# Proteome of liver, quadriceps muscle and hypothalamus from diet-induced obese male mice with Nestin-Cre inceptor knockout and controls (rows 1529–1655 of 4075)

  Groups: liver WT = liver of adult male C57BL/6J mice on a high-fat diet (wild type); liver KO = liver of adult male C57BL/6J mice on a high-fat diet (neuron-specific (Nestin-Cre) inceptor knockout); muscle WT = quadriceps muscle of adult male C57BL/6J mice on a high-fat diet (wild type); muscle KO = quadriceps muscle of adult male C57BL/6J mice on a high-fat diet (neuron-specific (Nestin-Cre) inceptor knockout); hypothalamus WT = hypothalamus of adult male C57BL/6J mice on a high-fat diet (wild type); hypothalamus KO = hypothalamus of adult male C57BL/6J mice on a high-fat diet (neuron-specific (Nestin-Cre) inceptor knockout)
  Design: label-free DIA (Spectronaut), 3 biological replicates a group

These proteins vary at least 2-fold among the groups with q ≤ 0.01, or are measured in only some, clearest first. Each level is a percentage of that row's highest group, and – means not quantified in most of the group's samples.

  Slc25a15, Mitochondrial ornithine transporter 1	liver WT = 100, liver KO = 55, muscle WT = –, muscle KO = –, hypothalamus WT = 5, hypothalamus KO = 8
  Srpk2, SRSF protein kinase 2	liver WT = 15, liver KO = 24, muscle WT = 65, muscle KO = 69, hypothalamus WT = 88, hypothalamus KO = 100
  Grm1, Metabotropic glutamate receptor 1	liver WT = –, liver KO = 9, muscle WT = –, muscle KO = –, hypothalamus WT = 100, hypothalamus KO = 91
  Prkar1a, cAMP-dependent protein kinase type I-alpha regulatory subunit	liver WT = 18, liver KO = 19, muscle WT = 76, muscle KO = 73, hypothalamus WT = 100, hypothalamus KO = 94
  Wwp1, NEDD4-like E3 ubiquitin-protein ligase WWP1	liver WT = 19, liver KO = 13, muscle WT = 100, muscle KO = 93, hypothalamus WT = 58, hypothalamus KO = 58
  Rab24, Ras-related protein Rab-24	liver WT = 16, liver KO = 15, muscle WT = 38, muscle KO = –, hypothalamus WT = 100, hypothalamus KO = 96
  Pdcl3, Phosducin-like protein 3	liver WT = 32, liver KO = 29, muscle WT = 100, muscle KO = 99, hypothalamus WT = 22, hypothalamus KO = 19
  Selenop, Selenoprotein P	liver WT = 80, liver KO = 100, muscle WT = 43, muscle KO = 33, hypothalamus WT = 17, hypothalamus KO = 12
  Mrc1, Macrophage mannose receptor 1	liver WT = 45, liver KO = 100, muscle WT = 35, muscle KO = 38, hypothalamus WT = 4, hypothalamus KO = –
  Ubxn6, UBX domain-containing protein 6	liver WT = 19, liver KO = 15, muscle WT = 19, muscle KO = 23, hypothalamus WT = 88, hypothalamus KO = 100
  MGI:1919494, Protein C19orf12 homolog	liver WT = 100, liver KO = 87, muscle WT = 48, muscle KO = 50, hypothalamus WT = 24, hypothalamus KO = 20
  Got1, Aspartate aminotransferase, cytoplasmic	liver WT = 18, liver KO = 19, muscle WT = 75, muscle KO = 100, hypothalamus WT = 80, hypothalamus KO = 89
  Ppp1cc, Serine/threonine-protein phosphatase PP1-gamma catalytic subunit	liver WT = 23, liver KO = 22, muscle WT = 61, muscle KO = 87, hypothalamus WT = 100, hypothalamus KO = 89
  Ppp1r7, Protein phosphatase 1 regulatory subunit 7	liver WT = 18, liver KO = 19, muscle WT = 34, muscle KO = 45, hypothalamus WT = 92, hypothalamus KO = 100
  Cdkal1, Threonylcarbamoyladenosine tRNA methylthiotransferase	liver WT = 94, liver KO = 100, muscle WT = –, muscle KO = –, hypothalamus WT = 10, hypothalamus KO = 17
  Pdcd10, Programmed cell death protein 10	liver WT = 19, liver KO = 15, muscle WT = 21, muscle KO = 17, hypothalamus WT = 95, hypothalamus KO = 100
  Timm9, Mitochondrial import inner membrane translocase subunit Tim9	liver WT = 22, liver KO = 16, muscle WT = 14, muscle KO = 17, hypothalamus WT = 94, hypothalamus KO = 100
  Irs2, Insulin receptor substrate 2	liver WT = 9, liver KO = –, muscle WT = –, muscle KO = –, hypothalamus WT = 96, hypothalamus KO = 100
  Snd1, Staphylococcal nuclease domain-containing protein 1	liver WT = 100, liver KO = 92, muscle WT = 21, muscle KO = 20, hypothalamus WT = 37, hypothalamus KO = 40
  Siae, Sialate O-acetylesterase	liver WT = 81, liver KO = 100, muscle WT = 79, muscle KO = 65, hypothalamus WT = 13, hypothalamus KO = 13
  Hnrnph3, Heterogeneous nuclear ribonucleoprotein H3	liver WT = 15, liver KO = 22, muscle WT = 32, muscle KO = 37, hypothalamus WT = 93, hypothalamus KO = 100
  Fn3krp, Ketosamine-3-kinase	liver WT = 19, liver KO = 24, muscle WT = 14, muscle KO = –, hypothalamus WT = 99, hypothalamus KO = 100
  Pfdn5, Prefoldin subunit 5	liver WT = 13, liver KO = 6, muscle WT = –, muscle KO = –, hypothalamus WT = 99, hypothalamus KO = 100
  Me2, NAD-dependent malic enzyme, mitochondrial	liver WT = 19, liver KO = 8, muscle WT = –, muscle KO = –, hypothalamus WT = 100, hypothalamus KO = 97
  Capns1, Calpain small subunit 1	liver WT = 20, liver KO = 20, muscle WT = 100, muscle KO = 82, hypothalamus WT = 21, hypothalamus KO = 22
  Mogs, Mannosyl-oligosaccharide glucosidase	liver WT = 100, liver KO = 88, muscle WT = 12, muscle KO = 27, hypothalamus WT = 25, hypothalamus KO = 28
  Hnrnpa1, Heterogeneous nuclear ribonucleoprotein A1	liver WT = 32, liver KO = 29, muscle WT = 19, muscle KO = 26, hypothalamus WT = 100, hypothalamus KO = 91
  Pgrmc2, Membrane-associated progesterone receptor component 2	liver WT = 100, liver KO = 79, muscle WT = 18, muscle KO = 10, hypothalamus WT = 63, hypothalamus KO = 75
  Fibp, Acidic fibroblast growth factor intracellular-binding protein	liver WT = 14, liver KO = 4, muscle WT = –, muscle KO = –, hypothalamus WT = 96, hypothalamus KO = 100
  Pde4dip, Myomegalin	liver WT = 31, liver KO = 23, muscle WT = 62, muscle KO = 100, hypothalamus WT = 12, hypothalamus KO = 6
  Mlycd, Malonyl-CoA decarboxylase, mitochondrial	liver WT = 100, liver KO = 87, muscle WT = 52, muscle KO = 56, hypothalamus WT = 14, hypothalamus KO = 15
  Fsd2, Fibronectin type III and SPRY domain-containing protein 2	liver WT = 12, liver KO = –, muscle WT = 94, muscle KO = 100, hypothalamus WT = –, hypothalamus KO = –
  Nit1, Deaminated glutathione amidase	liver WT = 92, liver KO = 100, muscle WT = 26, muscle KO = 25, hypothalamus WT = 26, hypothalamus KO = 24
  Sec61b, Protein transport protein Sec61 subunit beta	liver WT = 99, liver KO = 100, muscle WT = 26, muscle KO = 19, hypothalamus WT = 23, hypothalamus KO = 22
  Sds, L-serine dehydratase/L-threonine deaminase	liver WT = 43, liver KO = 100, muscle WT = –, muscle KO = –, hypothalamus WT = 3, hypothalamus KO = –
  Rheb, GTP-binding protein Rheb	liver WT = 17, liver KO = 12, muscle WT = 30, muscle KO = 31, hypothalamus WT = 87, hypothalamus KO = 100
  Agpat1, 1-acyl-sn-glycerol-3-phosphate acyltransferase alpha	liver WT = –, liver KO = 8, muscle WT = 54, muscle KO = 46, hypothalamus WT = 100, hypothalamus KO = 99
  Sec31a, Protein transport protein Sec31A	liver WT = 100, liver KO = 88, muscle WT = 19, muscle KO = 21, hypothalamus WT = 46, hypothalamus KO = 46
  Plcb1, 1-phosphatidylinositol 4,5-bisphosphate phosphodiesterase beta-1	liver WT = 8, liver KO = 6, muscle WT = 39, muscle KO = 61, hypothalamus WT = 86, hypothalamus KO = 100
  Myh10, Isoform of Q61879, Myosin-10	liver WT = 23, liver KO = 22, muscle WT = 25, muscle KO = 20, hypothalamus WT = 90, hypothalamus KO = 100
  Nudt16l1, Tudor-interacting repair regulator protein	liver WT = 10, liver KO = 22, muscle WT = 32, muscle KO = 41, hypothalamus WT = 100, hypothalamus KO = 99
  Reps2, RalBP1-associated Eps domain-containing protein 2	liver WT = 28, liver KO = 8, muscle WT = –, muscle KO = –, hypothalamus WT = 98, hypothalamus KO = 100
  Gulo, L-gulonolactone oxidase	liver WT = 100, liver KO = 35, muscle WT = 4, muscle KO = –, hypothalamus WT = 9, hypothalamus KO = –
  Lrrc8a, Volume-regulated anion channel subunit LRRC8A	liver WT = 11, liver KO = 10, muscle WT = –, muscle KO = –, hypothalamus WT = 82, hypothalamus KO = 100
  Mcrip2, MAPK regulated corepressor interacting protein 2	liver WT = 100, liver KO = 84, muscle WT = 71, muscle KO = 61, hypothalamus WT = 9, hypothalamus KO = 17
  Rex1bd, Required for excision 1-B domain-containing protein	liver WT = 100, liver KO = 72, muscle WT = –, muscle KO = –, hypothalamus WT = 8, hypothalamus KO = 4
  Abca8b, ABC-type organic anion transporter ABCA8B	liver WT = 100, liver KO = 58, muscle WT = 67, muscle KO = 43, hypothalamus WT = –, hypothalamus KO = 5
  Glyat, Glycine N-acyltransferase	liver WT = 100, liver KO = 61, muscle WT = 4, muscle KO = –, hypothalamus WT = –, hypothalamus KO = –
  Sbf1, Myotubularin-related protein 5	liver WT = 16, liver KO = 18, muscle WT = 42, muscle KO = 49, hypothalamus WT = 96, hypothalamus KO = 100
  Tp53bp1, TP53-binding protein 1	liver WT = 12, liver KO = 6, muscle WT = 100, muscle KO = 16, hypothalamus WT = 95, hypothalamus KO = 80
  Pabpc4, Isoform of Q6PHQ9, Polyadenylate-binding protein	liver WT = 32, liver KO = 28, muscle WT = 97, muscle KO = 100, hypothalamus WT = 24, hypothalamus KO = 22
  Ada, Adenosine deaminase	liver WT = 85, liver KO = 100, muscle WT = –, muscle KO = –, hypothalamus WT = 27, hypothalamus KO = 22
  Trim9, E3 ubiquitin-protein ligase TRIM9	liver WT = 7, liver KO = 100, muscle WT = –, muscle KO = –, hypothalamus WT = 70, hypothalamus KO = 72
  Sirt4, NAD-dependent protein lipoamidase sirtuin-4, mitochondrial	liver WT = 58, liver KO = 72, muscle WT = 100, muscle KO = 80, hypothalamus WT = 13, hypothalamus KO = 12
  Stxbp5, Syntaxin-binding protein 5	liver WT = 4, liver KO = 5, muscle WT = –, muscle KO = 33, hypothalamus WT = 100, hypothalamus KO = 100
  Smpd2, Sphingomyelin phosphodiesterase 2	liver WT = 65, liver KO = 78, muscle WT = 100, muscle KO = 71, hypothalamus WT = 21, hypothalamus KO = 19
  Tbcel, Tubulin-specific chaperone cofactor E-like protein	liver WT = 78, liver KO = 100, muscle WT = 41, muscle KO = 29, hypothalamus WT = 20, hypothalamus KO = 18
  Qars1, Glutamine--tRNA ligase	liver WT = 100, liver KO = 86, muscle WT = 81, muscle KO = 89, hypothalamus WT = 25, hypothalamus KO = 25
  Wdr13, WD repeat-containing protein 13	liver WT = 47, liver KO = 26, muscle WT = 17, muscle KO = 11, hypothalamus WT = 100, hypothalamus KO = 100
  Cs, Citrate synthase, mitochondrial	liver WT = 15, liver KO = 14, muscle WT = 100, muscle KO = 72, hypothalamus WT = 47, hypothalamus KO = 49
  Lysmd1, LysM and putative peptidoglycan-binding domain-containing protein 1	liver WT = 11, liver KO = 12, muscle WT = –, muscle KO = –, hypothalamus WT = 100, hypothalamus KO = 92
  Psip1, PC4 and SFRS1-interacting protein	liver WT = 16, liver KO = 22, muscle WT = 16, muscle KO = 13, hypothalamus WT = 99, hypothalamus KO = 100
  Smpd1, Sphingomyelin phosphodiesterase	liver WT = 25, liver KO = 16, muscle WT = –, muscle KO = –, hypothalamus WT = 91, hypothalamus KO = 100
  Rer1, Protein RER1	liver WT = 95, liver KO = 100, muscle WT = 57, muscle KO = 62, hypothalamus WT = 19, hypothalamus KO = 20
  Serpina1b, Alpha-1-antitrypsin 1-2	liver WT = 65, liver KO = 44, muscle WT = 100, muscle KO = 90, hypothalamus WT = 20, hypothalamus KO = 16
  Kndc1, Kinase non-catalytic C-lobe domain-containing protein 1	liver WT = –, liver KO = 8, muscle WT = –, muscle KO = –, hypothalamus WT = 77, hypothalamus KO = 100
  Tmem11, Transmembrane protein 11, mitochondrial	liver WT = 18, liver KO = 21, muscle WT = 94, muscle KO = 100, hypothalamus WT = 16, hypothalamus KO = 20
  Arcn1, Coatomer subunit delta	liver WT = 100, liver KO = 85, muscle WT = 22, muscle KO = 25, hypothalamus WT = 37, hypothalamus KO = 34
  Gaa, Lysosomal alpha-glucosidase	liver WT = 31, liver KO = 19, muscle WT = 18, muscle KO = 17, hypothalamus WT = 100, hypothalamus KO = 96
  Atl3, Atlastin-3	liver WT = 99, liver KO = 100, muscle WT = 66, muscle KO = 93, hypothalamus WT = 13, hypothalamus KO = 16
  Src, Proto-oncogene tyrosine-protein kinase Src	liver WT = 6, liver KO = 5, muscle WT = –, muscle KO = –, hypothalamus WT = 89, hypothalamus KO = 100
  Acox3, Peroxisomal acyl-coenzyme A oxidase 3	liver WT = 51, liver KO = 62, muscle WT = 100, muscle KO = 41, hypothalamus WT = 8, hypothalamus KO = 9
  Ppp1r8, Nuclear inhibitor of protein phosphatase 1	liver WT = 14, liver KO = 15, muscle WT = 84, muscle KO = 100, hypothalamus WT = 17, hypothalamus KO = 15
  Apoc1, Apolipoprotein C-I	liver WT = 100, liver KO = 75, muscle WT = 16, muscle KO = 22, hypothalamus WT = 20, hypothalamus KO = 17
  Tnc, Tenascin	liver WT = 10, liver KO = 12, muscle WT = 73, muscle KO = 100, hypothalamus WT = 19, hypothalamus KO = 28
  Phldb1, Pleckstrin homology-like domain family B member 1	liver WT = 5, liver KO = 12, muscle WT = 62, muscle KO = –, hypothalamus WT = 100, hypothalamus KO = 88
  Dpm1, Dolichol-phosphate mannosyltransferase subunit 1	liver WT = 100, liver KO = 80, muscle WT = 19, muscle KO = 14, hypothalamus WT = 34, hypothalamus KO = 39
  Arhgef12, Rho guanine nucleotide exchange factor 12	liver WT = 47, liver KO = 49, muscle WT = –, muscle KO = 12, hypothalamus WT = 100, hypothalamus KO = 97
  Arl3, ADP-ribosylation factor-like protein 3	liver WT = 16, liver KO = 15, muscle WT = 11, muscle KO = 21, hypothalamus WT = 100, hypothalamus KO = 100
  Flna, Filamin-A	liver WT = 51, liver KO = 52, muscle WT = 100, muscle KO = 93, hypothalamus WT = 20, hypothalamus KO = 21
  Wdr73, Integrator complex assembly factor WDR73	liver WT = 48, liver KO = 100, muscle WT = 12, muscle KO = 8, hypothalamus WT = 8, hypothalamus KO = 14
  Ech1, Delta(3,5)-Delta(2,4)-dienoyl-CoA isomerase, mitochondrial	liver WT = 100, liver KO = 91, muscle WT = 57, muscle KO = 48, hypothalamus WT = 17, hypothalamus KO = 13
  Pafah1b2, Platelet-activating factor acetylhydrolase IB subunit alpha2	liver WT = 14, liver KO = 13, muscle WT = 30, muscle KO = 29, hypothalamus WT = 100, hypothalamus KO = 98
  Mug1, Murinoglobulin-1	liver WT = 100, liver KO = 85, muscle WT = 43, muscle KO = 29, hypothalamus WT = 16, hypothalamus KO = 14
  Ptgr3, Prostaglandin reductase-3	liver WT = 91, liver KO = 100, muscle WT = 34, muscle KO = 29, hypothalamus WT = 14, hypothalamus KO = 16
  Tiprl, TIP41-like protein	liver WT = 16, liver KO = 16, muscle WT = 34, muscle KO = 37, hypothalamus WT = 100, hypothalamus KO = 78
  Haghl, Hydroxyacylglutathione hydrolase-like protein	liver WT = –, liver KO = –, muscle WT = 15, muscle KO = 16, hypothalamus WT = 100, hypothalamus KO = 87
  Hycc2, Hyccin 2	liver WT = 9, liver KO = 9, muscle WT = –, muscle KO = –, hypothalamus WT = 83, hypothalamus KO = 100
  Ganc, Neutral alpha-glucosidase C	liver WT = 39, liver KO = 30, muscle WT = 100, muscle KO = 65, hypothalamus WT = 11, hypothalamus KO = 7
  Hsd17b10, Isoform of O08756, 17beta-hydroxysteroid dehydrogenase type 10/short chain L-3-hydroxyacyl-CoA dehydrogenase	liver WT = 100, liver KO = 94, muscle WT = 42, muscle KO = 44, hypothalamus WT = 23, hypothalamus KO = 22
  Mpdu1, Mannose-P-dolichol utilization defect 1 protein	liver WT = 100, liver KO = 100, muscle WT = 25, muscle KO = 23, hypothalamus WT = 14, hypothalamus KO = 11
  Slc12a9, Solute carrier family 12 member 9	liver WT = 18, liver KO = 5, muscle WT = –, muscle KO = –, hypothalamus WT = 100, hypothalamus KO = 79
  Maob, Amine oxidase [flavin-containing] B	liver WT = 100, liver KO = 98, muscle WT = 16, muscle KO = 17, hypothalamus WT = 43, hypothalamus KO = 39
  Sri, Sorcin	liver WT = 36, liver KO = 30, muscle WT = 22, muscle KO = 26, hypothalamus WT = 100, hypothalamus KO = 97
  Rab11b, Ras-related protein Rab-11B	liver WT = 25, liver KO = 19, muscle WT = 18, muscle KO = 22, hypothalamus WT = 100, hypothalamus KO = 94
  Calr, Calreticulin	liver WT = 100, liver KO = 90, muscle WT = 18, muscle KO = 13, hypothalamus WT = 54, hypothalamus KO = 59
  Itga1, Integrin alpha-1	liver WT = 95, liver KO = 100, muscle WT = 49, muscle KO = 54, hypothalamus WT = 17, hypothalamus KO = 19
  Lin7a, Protein lin-7 homolog A	liver WT = 28, liver KO = 26, muscle WT = 36, muscle KO = 36, hypothalamus WT = 100, hypothalamus KO = 92
  Rbck1, RanBP-type and C3HC4-type zinc finger-containing protein 1	liver WT = 24, liver KO = 14, muscle WT = 5, muscle KO = 18, hypothalamus WT = 100, hypothalamus KO = 89
  Sfpq, Splicing factor, proline- and glutamine-rich	liver WT = 51, liver KO = 47, muscle WT = 27, muscle KO = 19, hypothalamus WT = 100, hypothalamus KO = 100
  Lig3, DNA ligase 3	liver WT = 69, liver KO = 39, muscle WT = 94, muscle KO = 100, hypothalamus WT = 8, hypothalamus KO = 15
  Ube2v2, Ubiquitin-conjugating enzyme E2 variant 2	liver WT = 22, liver KO = 21, muscle WT = 81, muscle KO = 85, hypothalamus WT = 100, hypothalamus KO = 92
  Rpl24, Large ribosomal subunit protein eL24	liver WT = 100, liver KO = 77, muscle WT = 59, muscle KO = 38, hypothalamus WT = 26, hypothalamus KO = 20
  Saraf, Store-operated calcium entry-associated regulatory factor	liver WT = 52, liver KO = 48, muscle WT = 82, muscle KO = 100, hypothalamus WT = 19, hypothalamus KO = 20
  Ssr4, Translocon-associated protein subunit delta	liver WT = 100, liver KO = 76, muscle WT = 20, muscle KO = 19, hypothalamus WT = 30, hypothalamus KO = 27
  Sh3bgrl, Adapter Sh3bgrl	liver WT = 55, liver KO = 52, muscle WT = 10, muscle KO = 7, hypothalamus WT = 100, hypothalamus KO = 94
  Dcaf7, DDB1- and CUL4-associated factor 7	liver WT = 18, liver KO = 19, muscle WT = 79, muscle KO = 66, hypothalamus WT = 100, hypothalamus KO = 95
  Igsf8, Isoform of Q8R366, Immunoglobulin superfamily member 8	liver WT = 7, liver KO = 5, muscle WT = 99, muscle KO = 100, hypothalamus WT = 19, hypothalamus KO = 17
  Glrx2, Glutaredoxin-2, mitochondrial	liver WT = 20, liver KO = 13, muscle WT = 100, muscle KO = 89, hypothalamus WT = 15, hypothalamus KO = 18
  Itgb5, Integrin beta-5	liver WT = 27, liver KO = 100, muscle WT = 2, muscle KO = 2, hypothalamus WT = 4, hypothalamus KO = 3
  Mpv17, Mitochondrial inner membrane protein Mpv17	liver WT = 96, liver KO = 100, muscle WT = 56, muscle KO = 40, hypothalamus WT = 15, hypothalamus KO = 16
  Slain2, SLAIN motif-containing protein 2	liver WT = 52, liver KO = 55, muscle WT = 94, muscle KO = 100, hypothalamus WT = 10, hypothalamus KO = –
  Rpl15, Large ribosomal subunit protein eL15	liver WT = 100, liver KO = 94, muscle WT = 51, muscle KO = 67, hypothalamus WT = 22, hypothalamus KO = 17
  Plpp3, Phospholipid phosphatase 3	liver WT = 9, liver KO = 12, muscle WT = –, muscle KO = 8, hypothalamus WT = 95, hypothalamus KO = 100
  Dennd4c, DENN domain-containing protein 4C	liver WT = 58, liver KO = 87, muscle WT = 100, muscle KO = 65, hypothalamus WT = 14, hypothalamus KO = 17
  Ptpn4, Tyrosine-protein phosphatase non-receptor type 4	liver WT = 11, liver KO = 20, muscle WT = 24, muscle KO = 24, hypothalamus WT = 79, hypothalamus KO = 100
  Pbld1, Phenazine biosynthesis-like domain-containing protein 1	liver WT = 100, liver KO = 55, muscle WT = 4, muscle KO = –, hypothalamus WT = –, hypothalamus KO = –
  Dld, Dihydrolipoyl dehydrogenase, mitochondrial	liver WT = 28, liver KO = 21, muscle WT = 100, muscle KO = 98, hypothalamus WT = 28, hypothalamus KO = 37
  Gramd2b, GRAM domain-containing protein 2B	liver WT = 100, liver KO = 35, muscle WT = –, muscle KO = –, hypothalamus WT = 12, hypothalamus KO = 12
  Snrpd1, Small nuclear ribonucleoprotein Sm D1	liver WT = 100, liver KO = 79, muscle WT = 19, muscle KO = 9, hypothalamus WT = 64, hypothalamus KO = 65
  Hnrnpf, Heterogeneous nuclear ribonucleoprotein F	liver WT = 100, liver KO = 78, muscle WT = 16, muscle KO = 16, hypothalamus WT = 22, hypothalamus KO = 24
  Fgg, Fibrinogen gamma chain	liver WT = 100, liver KO = 82, muscle WT = 43, muscle KO = 45, hypothalamus WT = 12, hypothalamus KO = 14
  Dctn5, Dynactin subunit 5	liver WT = 7, liver KO = 9, muscle WT = –, muscle KO = –, hypothalamus WT = 96, hypothalamus KO = 100
  Mrtfb, Myocardin-related transcription factor B	liver WT = 9, liver KO = 7, muscle WT = –, muscle KO = 12, hypothalamus WT = 100, hypothalamus KO = 96
  Limd1, LIM domain-containing protein 1	liver WT = 39, liver KO = 42, muscle WT = 95, muscle KO = 100, hypothalamus WT = 17, hypothalamus KO = 16
  Cfap36, Cilia- and flagella-associated protein 36	liver WT = 13, liver KO = 21, muscle WT = 39, muscle KO = –, hypothalamus WT = 100, hypothalamus KO = 85
  Mtnd1, NADH-ubiquinone oxidoreductase chain 1	liver WT = 17, liver KO = 17, muscle WT = 87, muscle KO = 100, hypothalamus WT = 22, hypothalamus KO = 23